**Metabolite profiles of mouse Fh1-deficient and Fh1-floxed cells after Foxa2 knockdown**

Fumarate hydratase (FH) converts fumarate to malate in the TCA cycle. Its loss causes hereditary leiomyomatosis and renal cell cancer, and fumarate builds up. The excess fumarate modifies cysteines, for example on KEAP1, which switches on the NRF2 antioxidant response. Here, mouse cells carrying floxed Fh1 and two independent Fh1-null clones were treated for 72 hours with a non-targeting siRNA or one against the transcription factor Foxa2, which has been implicated in supporting FH-deficient cells, and their polar metabolites were measured by HILIC LC-MS.

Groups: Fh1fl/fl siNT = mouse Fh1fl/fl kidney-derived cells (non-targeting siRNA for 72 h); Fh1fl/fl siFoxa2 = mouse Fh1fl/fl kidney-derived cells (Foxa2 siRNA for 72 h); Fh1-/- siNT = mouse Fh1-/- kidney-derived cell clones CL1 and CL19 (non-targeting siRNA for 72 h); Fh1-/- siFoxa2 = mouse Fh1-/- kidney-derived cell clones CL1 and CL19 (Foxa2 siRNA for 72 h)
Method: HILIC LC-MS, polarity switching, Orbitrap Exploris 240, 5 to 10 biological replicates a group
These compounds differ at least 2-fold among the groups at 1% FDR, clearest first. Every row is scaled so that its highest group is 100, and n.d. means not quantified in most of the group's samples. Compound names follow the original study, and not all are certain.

S-(2-Succinyl)cysteine: Fh1fl/fl siNT = <1, Fh1fl/fl siFoxa2 = <1, Fh1-/- siNT = 100, Fh1-/- siFoxa2 = 82; Argininosuccinic acid: Fh1fl/fl siNT = 1, Fh1fl/fl siFoxa2 = 1, Fh1-/- siNT = 100, Fh1-/- siFoxa2 = 99; Fumaric acid: Fh1fl/fl siNT = 4, Fh1fl/fl siFoxa2 = 4, Fh1-/- siNT = 96, Fh1-/- siFoxa2 = 100; gamma-Glutamylvaline: Fh1fl/fl siNT = 81, Fh1fl/fl siFoxa2 = 100, Fh1-/- siNT = 9, Fh1-/- siFoxa2 = 13; Aconitic acid: Fh1fl/fl siNT = 78, Fh1fl/fl siFoxa2 = 100, Fh1-/- siNT = 12, Fh1-/- siFoxa2 = 11; gamma-Glutamylleucine: Fh1fl/fl siNT = 86, Fh1fl/fl siFoxa2 = 100, Fh1-/- siNT = 11, Fh1-/- siFoxa2 = 18; Malic acid: Fh1fl/fl siNT = 91, Fh1fl/fl siFoxa2 = 100, Fh1-/- siNT = 13, Fh1-/- siFoxa2 = 10; CAR 3:0: Fh1fl/fl siNT = 93, Fh1fl/fl siFoxa2 = 100, Fh1-/- siNT = 9, Fh1-/- siFoxa2 = 8.
CAR 5:0: Fh1fl/fl siNT = 97, Fh1fl/fl siFoxa2 = 100, Fh1-/- siNT = 14, Fh1-/- siFoxa2 = 14; 12,13-DiHOME: Fh1fl/fl siNT = 4, Fh1fl/fl siFoxa2 = 4, Fh1-/- siNT = 100, Fh1-/- siFoxa2 = 57; Choline: Fh1fl/fl siNT = 18, Fh1fl/fl siFoxa2 = 17, Fh1-/- siNT = 100, Fh1-/- siFoxa2 = 88; NADH: Fh1fl/fl siNT = 3, Fh1fl/fl siFoxa2 = 27, Fh1-/- siNT = 100, Fh1-/- siFoxa2 = 43; Glutamic acid: Fh1fl/fl siNT = 84, Fh1fl/fl siFoxa2 = 100, Fh1-/- siNT = 24, Fh1-/- siFoxa2 = 28; Phosphoserine: Fh1fl/fl siNT = 97, Fh1fl/fl siFoxa2 = 100, Fh1-/- siNT = 9, Fh1-/- siFoxa2 = 11; N-Acetylglutamic acid: Fh1fl/fl siNT = 82, Fh1fl/fl siFoxa2 = 100, Fh1-/- siNT = 24, Fh1-/- siFoxa2 = 26; 2-Oxoglutaric acid: Fh1fl/fl siNT = 86, Fh1fl/fl siFoxa2 = 100, Fh1-/- siNT = 22, Fh1-/- siFoxa2 = 20.
4-Imidazolone-5-propionic acid: Fh1fl/fl siNT = 87, Fh1fl/fl siFoxa2 = 100, Fh1-/- siNT = 30, Fh1-/- siFoxa2 = 31; 1-Methylnicotinamide: Fh1fl/fl siNT = 19, Fh1fl/fl siFoxa2 = 22, Fh1-/- siNT = 100, Fh1-/- siFoxa2 = 98; N-Acetylaspartylglutamic acid: Fh1fl/fl siNT = 91, Fh1fl/fl siFoxa2 = 100, Fh1-/- siNT = 19, Fh1-/- siFoxa2 = 16; N-Acetylaspartic acid: Fh1fl/fl siNT = 100, Fh1fl/fl siFoxa2 = 92, Fh1-/- siNT = 27, Fh1-/- siFoxa2 = 28; Ophthalmic acid: Fh1fl/fl siNT = 92, Fh1fl/fl siFoxa2 = 100, Fh1-/- siNT = 16, Fh1-/- siFoxa2 = 29; Aspartic acid: Fh1fl/fl siNT = 93, Fh1fl/fl siFoxa2 = 100, Fh1-/- siNT = 30, Fh1-/- siFoxa2 = 31; N-Acetylneuraminic acid: Fh1fl/fl siNT = 35, Fh1fl/fl siFoxa2 = 38, Fh1-/- siNT = 100, Fh1-/- siFoxa2 = 88; N6,N6,N6-Trimethyllysine: Fh1fl/fl siNT = 23, Fh1fl/fl siFoxa2 = 25, Fh1-/- siNT = 100, Fh1-/- siFoxa2 = 96.
4-Pyridoxic acid: Fh1fl/fl siNT = 27, Fh1fl/fl siFoxa2 = 24, Fh1-/- siNT = 87, Fh1-/- siFoxa2 = 100; UDP-glucuronic acid: Fh1fl/fl siNT = 20, Fh1fl/fl siFoxa2 = 31, Fh1-/- siNT = 100, Fh1-/- siFoxa2 = 95; Proline: Fh1fl/fl siNT = 91, Fh1fl/fl siFoxa2 = 100, Fh1-/- siNT = 27, Fh1-/- siFoxa2 = 27; Glycyl-glutamic acid: Fh1fl/fl siNT = 80, Fh1fl/fl siFoxa2 = 100, Fh1-/- siNT = 20, Fh1-/- siFoxa2 = 32; gamma-Glutamylglycine: Fh1fl/fl siNT = 80, Fh1fl/fl siFoxa2 = 100, Fh1-/- siNT = 20, Fh1-/- siFoxa2 = 32; Cystine: Fh1fl/fl siNT = 30, Fh1fl/fl siFoxa2 = 23, Fh1-/- siNT = 100, Fh1-/- siFoxa2 = 75; Arachidonic acid: Fh1fl/fl siNT = 35, Fh1fl/fl siFoxa2 = 32, Fh1-/- siNT = 100, Fh1-/- siFoxa2 = 100; Serine: Fh1fl/fl siNT = 35, Fh1fl/fl siFoxa2 = 38, Fh1-/- siNT = 97, Fh1-/- siFoxa2 = 100.
Glycerol 3-phosphate: Fh1fl/fl siNT = 36, Fh1fl/fl siFoxa2 = 46, Fh1-/- siNT = 100, Fh1-/- siFoxa2 = 99; S-Allylcysteine: Fh1fl/fl siNT = 17, Fh1fl/fl siFoxa2 = 17, Fh1-/- siNT = 100, Fh1-/- siFoxa2 = 67; N-Acetylputrescine: Fh1fl/fl siNT = 83, Fh1fl/fl siFoxa2 = 100, Fh1-/- siNT = 22, Fh1-/- siFoxa2 = 29; 2-Hydroxyglutaric acid: Fh1fl/fl siNT = 92, Fh1fl/fl siFoxa2 = 100, Fh1-/- siNT = 42, Fh1-/- siFoxa2 = 37; Lactic acid: Fh1fl/fl siNT = 41, Fh1fl/fl siFoxa2 = 43, Fh1-/- siNT = 100, Fh1-/- siFoxa2 = 85; Fructose 6-phosphate: Fh1fl/fl siNT = 45, Fh1fl/fl siFoxa2 = 46, Fh1-/- siNT = 100, Fh1-/- siFoxa2 = 89; Leucyl-proline: Fh1fl/fl siNT = 93, Fh1fl/fl siFoxa2 = 100, Fh1-/- siNT = 39, Fh1-/- siFoxa2 = 38; Inosine: Fh1fl/fl siNT = 22, Fh1fl/fl siFoxa2 = 24, Fh1-/- siNT = 100, Fh1-/- siFoxa2 = 66.
Homocitrulline: Fh1fl/fl siNT = 91, Fh1fl/fl siFoxa2 = 100, Fh1-/- siNT = 40, Fh1-/- siFoxa2 = 40; Phenylalanylproline: Fh1fl/fl siNT = 91, Fh1fl/fl siFoxa2 = 100, Fh1-/- siNT = 42, Fh1-/- siFoxa2 = 39; Adenosine: Fh1fl/fl siNT = 41, Fh1fl/fl siFoxa2 = 50, Fh1-/- siNT = 88, Fh1-/- siFoxa2 = 100; GDP-hexose: Fh1fl/fl siNT = 41, Fh1fl/fl siFoxa2 = 52, Fh1-/- siNT = 100, Fh1-/- siFoxa2 = 96; Glucose 6-phosphate: Fh1fl/fl siNT = 46, Fh1fl/fl siFoxa2 = 40, Fh1-/- siNT = 100, Fh1-/- siFoxa2 = 91; Carnosine: Fh1fl/fl siNT = 42, Fh1fl/fl siFoxa2 = 46, Fh1-/- siNT = 100, Fh1-/- siFoxa2 = 92; Anserine: Fh1fl/fl siNT = 41, Fh1fl/fl siFoxa2 = 38, Fh1-/- siNT = 100, Fh1-/- siFoxa2 = 99; N-Acetylthreonine: Fh1fl/fl siNT = 84, Fh1fl/fl siFoxa2 = 100, Fh1-/- siNT = 47, Fh1-/- siFoxa2 = 49.
Glutamine: Fh1fl/fl siNT = 51, Fh1fl/fl siFoxa2 = 48, Fh1-/- siNT = 94, Fh1-/- siFoxa2 = 100; Glycerol 2-phosphate: Fh1fl/fl siNT = 78, Fh1fl/fl siFoxa2 = 100, Fh1-/- siNT = 41, Fh1-/- siFoxa2 = 46; Threonyl-glutamine: Fh1fl/fl siNT = 34, Fh1fl/fl siFoxa2 = 33, Fh1-/- siNT = 86, Fh1-/- siFoxa2 = 100; Glutathione: Fh1fl/fl siNT = 52, Fh1fl/fl siFoxa2 = 49, Fh1-/- siNT = 100, Fh1-/- siFoxa2 = 87; Coenzyme A: Fh1fl/fl siNT = 31, Fh1fl/fl siFoxa2 = 46, Fh1-/- siNT = 87, Fh1-/- siFoxa2 = 100; 1-Methyladenosine: Fh1fl/fl siNT = 93, Fh1fl/fl siFoxa2 = 100, Fh1-/- siNT = 47, Fh1-/- siFoxa2 = 51; Pyruvic acid: Fh1fl/fl siNT = 100, Fh1fl/fl siFoxa2 = 100, Fh1-/- siNT = 38, Fh1-/- siFoxa2 = 36; N-Acetylserine: Fh1fl/fl siNT = 93, Fh1fl/fl siFoxa2 = 100, Fh1-/- siNT = 45, Fh1-/- siFoxa2 = 45.
GDP: Fh1fl/fl siNT = 42, Fh1fl/fl siFoxa2 = 55, Fh1-/- siNT = 95, Fh1-/- siFoxa2 = 100; Seryl-alanine: Fh1fl/fl siNT = 87, Fh1fl/fl siFoxa2 = 100, Fh1-/- siNT = 49, Fh1-/- siFoxa2 = 53; N-Acetylalanine: Fh1fl/fl siNT = 85, Fh1fl/fl siFoxa2 = 100, Fh1-/- siNT = 49, Fh1-/- siFoxa2 = 46; S-Adenosylhomocysteine: Fh1fl/fl siNT = 100, Fh1fl/fl siFoxa2 = 98, Fh1-/- siNT = 47, Fh1-/- siFoxa2 = 61; CAR 6:0: Fh1fl/fl siNT = 42, Fh1fl/fl siFoxa2 = 41, Fh1-/- siNT = 100, Fh1-/- siFoxa2 = 100; Glucose: Fh1fl/fl siNT = 56, Fh1fl/fl siFoxa2 = 44, Fh1-/- siNT = 100, Fh1-/- siFoxa2 = 94; Kynurenine: Fh1fl/fl siNT = 91, Fh1fl/fl siFoxa2 = 100, Fh1-/- siNT = 49, Fh1-/- siFoxa2 = 49; Glucuronic acid: Fh1fl/fl siNT = 45, Fh1fl/fl siFoxa2 = 50, Fh1-/- siNT = 100, Fh1-/- siFoxa2 = 84.
5-Hydroxyindoleacetic acid: Fh1fl/fl siNT = 94, Fh1fl/fl siFoxa2 = 100, Fh1-/- siNT = 48, Fh1-/- siFoxa2 = 48.

Fumaric acid, argininosuccinic acid and the fumarate–cysteine adduct S-(2-succinyl)cysteine all peak in the Fh1-null cells. Metabolites downstream of the FH step, including malic acid, aconitic acid and 2-oxoglutaric acid, are several-fold lower there, and aspartic acid is also reduced. Under both siRNAs the Fh1-null groups combine two separately derived clones, and for most rows genotype separates the groups far more than Foxa2 knockdown does.